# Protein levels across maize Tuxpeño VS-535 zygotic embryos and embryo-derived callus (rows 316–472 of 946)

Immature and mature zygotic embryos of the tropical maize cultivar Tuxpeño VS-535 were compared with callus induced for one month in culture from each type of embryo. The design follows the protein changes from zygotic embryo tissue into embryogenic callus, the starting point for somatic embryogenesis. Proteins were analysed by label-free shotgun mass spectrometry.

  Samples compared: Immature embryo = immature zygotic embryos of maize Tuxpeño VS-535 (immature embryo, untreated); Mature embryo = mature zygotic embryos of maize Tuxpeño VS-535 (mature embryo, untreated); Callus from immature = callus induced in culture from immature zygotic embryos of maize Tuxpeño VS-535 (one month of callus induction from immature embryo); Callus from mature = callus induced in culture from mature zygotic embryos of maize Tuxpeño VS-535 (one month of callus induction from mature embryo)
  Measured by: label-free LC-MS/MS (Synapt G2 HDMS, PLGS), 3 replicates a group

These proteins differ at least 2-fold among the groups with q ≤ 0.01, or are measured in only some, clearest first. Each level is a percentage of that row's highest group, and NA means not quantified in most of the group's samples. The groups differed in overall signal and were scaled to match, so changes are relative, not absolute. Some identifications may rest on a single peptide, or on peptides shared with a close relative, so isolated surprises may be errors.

| Id | Protein id | Protein name | Immature embryo | Mature embryo | Callus from immature | Callus from mature |
| --- | --- | --- | --- | --- | --- | --- |
| LOC100273658 | A0A096SSY4 | Tubulin beta chain | 86 | 100 | 33 | NA |
| LOC100382290 | C0P664 | Tubulin beta chain | 83 | 100 | 34 | 29 |
| Q9XGC6 | Q9XGC6 | Adenosine kinase | 31 | NA | 100 | 42 |
| CYP74A2_0 | A0A3L6DD69 | Allene oxide synthase 2 | NA | 26 | 100 | 33 |
| LOC100284697 | B4FBK3 | Eukaryotic initiation factor 4A | 100 | 68 | 47 | 23 |
| ADK2_2 | A0A3L6EHU9 | Adenosine kinase 2 | 31 | NA | 100 | 43 |
| ZEAMMB73_Zm00001d017271 | B4FFH8 | Adenosine kinase 2 | 31 | NA | 100 | 43 |
| Q7XAT3 | Q7XAT3 | Glufosinate-resistant glutamine synthetase | NA | NA | 100 | 22 |
| ZEAMMB73_Zm00001d013410 | A0A1D6GJ11 | Actin-1 | 100 | 61 | 71 | 35 |
| ZEAMMB73_Zm00001d018856 | A0A1D6HSR2 | 14-3-3-like protein GF14 nu | 100 | 59 | 43 | 22 |
| A0A1X8C9D1 | A0A1X8C9D1 | Uncharacterized protein | 70 | 38 | 89 | 100 |
| ZEAMMB73_Zm00001d042540 | A0A1D6N518 | Linoleate 9S-lipoxygenase 1 | NA | NA | 100 | 29 |
| LOX1.1_1 | A0A3L6FC01 | Lipoxygenase | NA | NA | 100 | 29 |
| UXS6_2 | A0A317YCI0 | UDP-glucuronic acid decarboxylase 6 | 20 | NA | 100 | 55 |
| C5IHD0 | C5IHD0 | Pyruvate_ phosphate dikinase | 43 | 100 | 57 | 23 |
| ZEAMMB73_Zm00001d025617 | A0A1D6J841 | General regulatory factor2 | 100 | 66 | 47 | 22 |
| LOX2 | A1XCH8 | Lipoxygenase | NA | NA | 100 | 29 |
| CLPB1 | A0A3L6EIV0 | Chaperone protein ClpB1 | 19 | 100 | NA | NA |
| LOC541780 | C0PDC7 | Chaperone protein ClpB1 | 21 | 100 | NA | NA |
| ZEAMMB73_Zm00001d043382 | A0A1D6NB04 | Aspartate aminotransferase | 53 | 100 | 43 | 39 |
| Os01g0760600 | A0A3L6FA48 | Aspartate aminotransferase | 51 | 100 | 41 | 37 |
| Zm00014a_001578 | A0A3L6DCR4 | RuBisCO large subunit-binding protein subunit beta_ chloroplastic | 100 | 46 | 33 | 28 |
| LOC103635393 | A0A1D6K434 | Peroxidase | NA | NA | 100 | 37 |
| LOC541699 | A0A1D6N1Z8 | 6-phosphogluconate dehydrogenase_ decarboxylating | 25 | NA | 100 | 84 |
| TUBB2_2 | A0A3L6DW38 | Tubulin beta chain | 67 | 100 | 24 | NA |
| G6PGH1_0 | A0A3L6FIG8 | 6-phosphogluconate dehydrogenase_ decarboxylating | 25 | NA | 100 | 84 |
| ZEAMMB73_Zm00001d031839 | A0A1D6KLI4 | UDP-glucuronic acid decarboxylase 5 | 20 | NA | 100 | 57 |
| SAM1_0 | A0A3L6DMS4 | S-adenosylmethionine synthase | 31 | NA | 93 | 100 |
| B6UB80 | B6UB80 | S-adenosylmethionine synthase | 31 | NA | 92 | 100 |
| HSP101 | Q6RYQ7 | Heat shock protein HSP101 | 23 | 100 | NA | NA |
| Os08g0191100_0 | A0A3L6EZ93 | Aconitate hydratase | 29 | 55 | 100 | 43 |
| ZEAMMB73_Zm00001d014000 | A0A1D6GPC5 | Putative UDP-arabinopyranose mutase 5 | 31 | 32 | 100 | 25 |
| Os02g0146600_0 | A0A3L6EUV2 | Eukaryotic initiation factor 4A-3 | 100 | 71 | 46 | 30 |
| B6T9G3 | B6T9G3 | Alpha-1_4-glucan-protein synthase 1 | 32 | 29 | 100 | 31 |
| pdh1 | O81237 | 6-phosphogluconate dehydrogenase_ decarboxylating | 25 | NA | 100 | 84 |
| B7ZXQ8 | B7ZXQ8 | Peroxidase | NA | NA | 100 | 40 |
| MED37E_1 | A0A317YG34 | Putative mediator of RNA polymerase II transcription subunit 37e | 100 | 65 | 48 | 35 |
| UAM3_0 | A0A3L6E373 | UDP-arabinopyranose mutase 3 | 32 | 28 | 100 | 32 |
| MED37E_0 | A0A3L6FMN3 | Putative mediator of RNA polymerase II transcription subunit 37e | 100 | 60 | 46 | 34 |
| B6SZB9 | B6SZB9 | 14-3-3-like protein | 100 | 65 | 34 | 21 |
| LOC100283878 | B4FRH8 | Actin-7 | 78 | 42 | 95 | 100 |
| Zm00014a_035183 | A0A3L6F536 | Actin-7 | 78 | 42 | 95 | 100 |
| SAM1_1 | A0A3L6GEK5 | S-adenosylmethionine synthase | 32 | NA | 93 | 100 |
| Zm00014a_029755 | A0A3L6G2U9 | Adenosine kinase 2 | 20 | NA | 100 | 36 |
| TUBB5_1 | A0A3L6FDV3 | Tubulin beta chain | 76 | 100 | 28 | NA |
| ZEAMMB73_Zm00001d044754 | A0A1D6NR89 | Pyrophosphate--fructose 6-phosphate 1-phosphotransferase subunit beta 2 | 100 | 86 | 27 | 38 |
| B6T505 | B6T505 | Tubulin beta chain | 79 | 100 | 31 | 31 |
| PHB2 | Q9M588 | Prohibitin | 75 | 20 | 100 | 59 |
| PHB1 | Q9M589 | Prohibitin | 37 | 23 | 38 | 100 |
| ZEAMMB73_Zm00001d010920 | A0A1D6FUX8 | S-adenosylmethionine synthase | 29 | NA | 88 | 100 |
| Zm00014a_026726 | A0A3L6ERH1 | Actin-1 | 80 | 43 | 97 | 100 |
| ZEAMMB73_Zm00001d028260 | A0A1D6JTN4 | Glutamine synthetase | NA | NA | 100 | 22 |
| ZEAMMB73_Zm00001d010275 | A0A1D6FQ69 | Tubulin beta chain | 80 | 100 | 25 | NA |
| C7F8N7 | C7F8N7 | Actin | 93 | 34 | 100 | 83 |
| Os05g0567100_5 | A0A3L6EES6 | Aspartic proteinase oryzasin-1 | 22 | 100 | 32 | NA |
| B6SS31 | B6SS31 | Hydroxyproline-rich glycoprotein family protein | 66 | 100 | 50 | 36 |
| ZEAMMB73_Zm00001d035937 | A0A1D6LJS9 | Chaperonin 60 subunit beta 2 chloroplastic | 100 | 48 | 30 | 30 |
| B6TG76 | B6TG76 | Glyceraldehyde-3-phosphate dehydrogenase | 51 | 45 | 84 | 100 |
| ZEAMMB73_Zm00001d049409 | A0A1D6PUL3 | Aconitate hydratase | 31 | 56 | 100 | 43 |
| LOC100216599 | A0A1D6PUK8 | Aconitate hydratase | 31 | 55 | 100 | 42 |
| Q84QI1 | Q84QI1 | Actin | 94 | 36 | 100 | 90 |
| ATPA_0 | A0A3L6FLE3 | ATP synthase subunit alpha | 62 | 100 | 91 | 30 |
| LOC100282399 | C0P3K6 | Aspartic proteinase A1 | 23 | 100 | 31 | NA |
| B8A0W7 | B8A0W7 | phosphopyruvate hydratase | 100 | 45 | 68 | 96 |
| ZEAMMB73_Zm00001d039043 | A0A1D6MD15 | Aspartic proteinase A1 | 24 | 100 | 30 | NA |
| ZEAMMB73_Zm00001d045431 | K7V794 | Enolase 1 | 100 | 46 | 68 | 96 |
| B6SP06 | B6SP06 | Glycine-rich protein 2b | 100 | 60 | 23 | 73 |
| gpc4 | Q43359 | Cytosolic glyceroldehyde-3-phosphate dehydrogenase GAPC4 | 52 | 45 | 84 | 100 |
| ZEAMMB73_Zm00001d009488 | A0A1D6FJP5 | ATP synthase subunit beta | 100 | 87 | 84 | 34 |
| B4G0L9 | B4G0L9 | Glyceraldehyde-3-phosphate dehydrogenase | 52 | 45 | 84 | 100 |
| ZEAMMB73_Zm00001d051157 | K7UH13 | Adenosine kinase 2 | 31 | NA | 100 | 57 |
| B6SVV9 | B6SVV9 | ATP synthase subunit beta | 100 | 87 | 84 | 34 |
| LOC541990 | B4FK84 | Glutathione S-transferase 3 | NA | NA | 100 | 25 |
| C0PL33 | C0PL33 | 6-phosphogluconate dehydrogenase_ decarboxylating | 28 | NA | 100 | 77 |
| LOC100273311 | B4FUH2 | Aspartate aminotransferase | 53 | 100 | 46 | 43 |
| GAPC3_0 | A0A3L6EJY2 | Glyceraldehyde-3-phosphate dehydrogenase | 52 | 45 | 84 | 100 |
| GAPC3_1 | A0A3L6F6D7 | Glyceraldehyde-3-phosphate dehydrogenase | 52 | 45 | 83 | 100 |
| GAPC3 | Q43247 | Glyceraldehyde-3-phosphate dehydrogenase 3, cytosolic | 52 | 45 | 84 | 100 |
| ZEAMMB73_Zm00001d017121 | A0A1D6HCF4 | Glyceraldehyde-3-phosphate dehydrogenase4 | 52 | 45 | 84 | 100 |
| Zm00014a_014246 | A0A3L6ELF9 | Phosphoglycerate kinase | 87 | 45 | 100 | 82 |
| CSD4 | B6TP60 | CSD transcription factor | 100 | 57 | 23 | 73 |
| ZEAMMB73_Zm00001d033174 | B4FQX1 | Golgi associated protein-like protein | 31 | 35 | 100 | 42 |
| ATPB_2 | A0A3L6DNQ9 | ATP synthase subunit beta | 100 | 87 | 84 | 34 |
| UPTG_0 | A0A317YCM1 | Alpha-1_4-glucan-protein synthase | 31 | 35 | 100 | 42 |
| GS1-5 | A0A3L6D8U6 | Glutamine synthetase | NA | NA | 100 | 26 |
| TUBB1 | P18025 | Tubulin beta-1 chain | 84 | 100 | 33 | NA |
| UPTG | P80607 | Probable UDP-arabinopyranose mutase 1 | 31 | 35 | 100 | 42 |
| A0A1X8FXB2 | A0A1X8FXB2 | Uncharacterized protein | 71 | 34 | 88 | 100 |
| GLU1 | P49235 | 4-hydroxy-7-methoxy-3-oxo-3,4-dihydro-2H-1,4-benzoxazin-2-yl glucoside beta-D-glucosidase 1, chloroplastic | NA | NA | 100 | 33 |
| ZEAMMB73_Zm00001d037152 | A0A1D6LUX6 | Enolase_N domain-containing protein | 54 | 25 | 60 | 100 |
| B4FG03 | B4FG03 | Alanine aminotransferase 2 mitochondrial | 27 | 50 | 55 | 100 |
| C0P597 | C0P597 | Tubulin beta chain | 91 | 100 | 41 | 33 |
| CPN60B1 | A0A3L6EER7 | Chaperonin 60 subunit beta 1_ chloroplastic | 100 | 49 | 31 | 34 |
| GST1 | A0A3L6DUZ9 | Glutathione S-transferase 1 | 27 | 45 | 100 | 39 |
| ZEAMMB73_Zm00001d040509 | A0A1D6MR52 | Tubulin beta chain | 77 | 100 | 28 | NA |
| B8A363 | B8A363 | Lipoxygenase domain-containing protein | NA | NA | 100 | 32 |
| ZEAMMB73_Zm00001d008216 | A0A1D6FAY2 | Tubulin beta chain | 77 | 100 | 28 | NA |
| ZEAMMB73_Zm00001d041550 | A0A1D6MWU6 | Heat shock 70 kDa protein 3 | 100 | 64 | 57 | 43 |
| Maz81 | P93637 | Actin | 79 | 45 | 95 | 100 |
| ENO1 | P26301 | Enolase 1 | 100 | 47 | 66 | 93 |
| ENO1_5 | A0A3L6DHT0 | Enolase 1 | 100 | 47 | 66 | 92 |
| Maz95 | P93633 | Actin | 65 | 41 | 92 | 100 |
| LOC103650526 | B7ZZ42 | Heat shock 70 kDa protein 3 | 100 | 65 | 57 | 43 |
| ZEAMMB73_Zm00001d030725 | A0A1D6KE24 | Heat shock protein 70 | 100 | 64 | 58 | 43 |
| ZEAMMB73_Zm00001d004855 | A0A1D6EHT1 | Actin-7 | 79 | 46 | 97 | 100 |
| B4G1F3 | B4G1F3 | Tubulin beta chain | 91 | 100 | 41 | 34 |
| PGDH1_1 | A0A3L6FR28 | D-3-phosphoglycerate dehydrogenase | 100 | 31 | 69 | 81 |
| ZEAMMB73_Zm00001d049239 | A0A1D6PTE3 | Adenosylhomocysteinase | 87 | 34 | 88 | 100 |
| LOC100304239 | C0HDZ6 | Actin-7 | 79 | 46 | 97 | 100 |
| ZEAMMB73_Zm00001d021885 | A0A1D6IHH8 | Triose phosphate isomerase1 | 100 | 67 | 41 | 22 |
| B6TGF1 | B6TGF1 | Malate dehydrogenase | 100 | 81 | 85 | 30 |
| D0EZP0 | D0EZP0 | Malate dehydrogenase | 100 | 81 | 85 | 30 |
| UGD5_0 | A0A317Y968 | UDP-glucose 6-dehydrogenase | 30 | 55 | 100 | 89 |
| Zm00014a_029637 | A0A3L6G9N3 | 4-hydroxy-7-methoxy-3-oxo-3,4-dihydro-2H-1,4-benzoxazin-2-yl glucosidebeta-D-glucosidase | NA | NA | 100 | 31 |
| BX9 | B4G072 | DIMBOA UDP-glucosyltransferase BX9 | NA | NA | 100 | 32 |
| LOC103639924 | A0A1D6KE29 | Heat shock protein 70 | 100 | 66 | 58 | 44 |
| LOC541818 | B4FMS7 | Mitochondrial prohibitin complex protein 2 | 38 | 23 | 33 | 100 |
| PHB4 | Q9M586 | Prohibitin | 38 | 23 | 33 | 100 |
| B4G0Z7 | B4G0Z7 | Uncharacterized protein | 31 | 100 | NA | NA |
| LOC100280735 | C0PLN9 | D-3-phosphoglycerate dehydrogenase | 100 | 30 | 53 | 79 |
| PGDH1_2 | A0A3L6GEL4 | D-3-phosphoglycerate dehydrogenase | 100 | 30 | 53 | 79 |
| VATA_1 | A0A3L6EKQ0 | V-type proton ATPase catalytic subunit A | 47 | NA | 100 | 31 |
| B4FIT6 | B4FIT6 | aconitate hydratase | 33 | 79 | 100 | 27 |
| ZEAMMB73_Zm00001d030698 | B6SIR7 | Uncharacterized protein | 31 | 100 | NA | NA |
| Zm00014a_041938 | A0A317Y2W3 | Uncharacterized protein | 31 | 100 | NA | NA |
| LOC100381643 | C0HHR4 | Actin-7 | 77 | 42 | 96 | 100 |
| Zm00014a_009975 | A0A317YEZ6 | Actin-2 | 77 | 42 | 96 | 100 |
| ZEAMMB73_Zm00001d038045 | A0A1D6M2V9 | Aspartic proteinase A1 | 24 | 100 | 33 | NA |
| LOC542520 | B4FR61 | Glutamine synthetase | NA | NA | 100 | 26 |
| Zm00014a_024934 | A0A3L6EVD2 | Alpha-1_4-glucan-protein synthase | 34 | 35 | 100 | 44 |
| LOC542734 | A0A1D6L6U6 | Glutathione transferase5 | NA | 20 | 51 | 100 |
| LOC100274298 | B4G039 | UDP-arabinopyranose mutase 3 | 34 | 35 | 100 | 45 |
| LOC542414 | A0A1D6IX59 | Beta-glucosidase_ chloroplastic | NA | NA | 100 | 29 |
| LOC100274579 | B4G0K4 | Phosphoglycerate kinase | 86 | 46 | 100 | 78 |
| At3g15020 | A0A3L6DPN9 | Malate dehydrogenase | 100 | 81 | 84 | 30 |
| ZEAMMB73_Zm00001d006820 | A0A1D6F125 | UDP-arabinopyranose mutase 3 | 32 | 24 | 100 | NA |
| LOC100280540 | B6SI11 | Actin-2 | 77 | 42 | 96 | 100 |
| alt | O82443 | Alanine aminotransferase | 33 | 51 | 66 | 100 |
| ZEAMMB73_Zm00001d002051 | A0A1D6DW08 | D-3-phosphoglycerate dehydrogenase 3 chloroplastic | 98 | 38 | 84 | 100 |
| gst3a | Q9ZP62 | Glutathione transferase III(A) | NA | NA | 100 | 27 |
| SCR_5 | A0A317YBP3 | Protein SCARECROW | NA | 100 | NA | 41 |
| Zm00014a_014370 | A0A3L6EW73 | Actin-2 | 77 | 42 | 96 | 100 |
| ZEAMMB73_Zm00001d012675 | B6SKA0 | Glutathione S-transferase 1 | 30 | 52 | 100 | 45 |
| LOC100280585 | B6SJ21 | Guanine nucleotide-binding protein beta subunit-like protein | 100 | 91 | 63 | 37 |
| C4J316 | C4J316 | D-3-phosphoglycerate dehydrogenase | 100 | 30 | 50 | 78 |
| BX9_3 | A0A317YDG1 | DIMBOA UDP-glucosyltransferase BX9 | NA | NA | 100 | 34 |
| tif4A2 | Q9SYS8 | Translation initiation factor 4A2 | 100 | 80 | 32 | 25 |
| ZEAMMB73_Zm00001d036086 | A0A1D6LKN6 | Enolase | 100 | 47 | 68 | 79 |
| LOC103635381 | A0A1D6K433 | Peroxidase | NA | NA | 100 | 37 |
| RACK1A_0 | A0A3L6E4Z8 | Guanine nucleotide-binding protein subunit beta-like protein A | 100 | 90 | 67 | 37 |
| B6U1A7 | B6U1A7 | Glutathione S-transferase GSTF2 | 26 | 45 | 100 | 39 |
| ZEAMMB73_Zm00001d015426 | A0A1D6H1R5 | V-type proton ATPase catalytic subunit A | 65 | NA | 100 | 23 |
| LOC542764 | B4F925 | Superoxide dismutase | 35 | 100 | 86 | NA |
| COMT1 | A0A3L6EZ72 | Caffeic acid 3-O-methyltransferase | NA | NA | 100 | 40 |
| COMT | Q06509 | Caffeic acid 3-O-methyltransferase | NA | NA | 100 | 40 |
| ZEAMMB73_Zm00001d031209 | A0A1R3M158 | Benzoxazinone synthesis9 | NA | NA | 100 | 34 |
| PMGI_7 | A0A3L6FFF6 | 2_3-bisphosphoglycerate-independent phosphoglycerate mutase | 74 | 38 | 100 | 94 |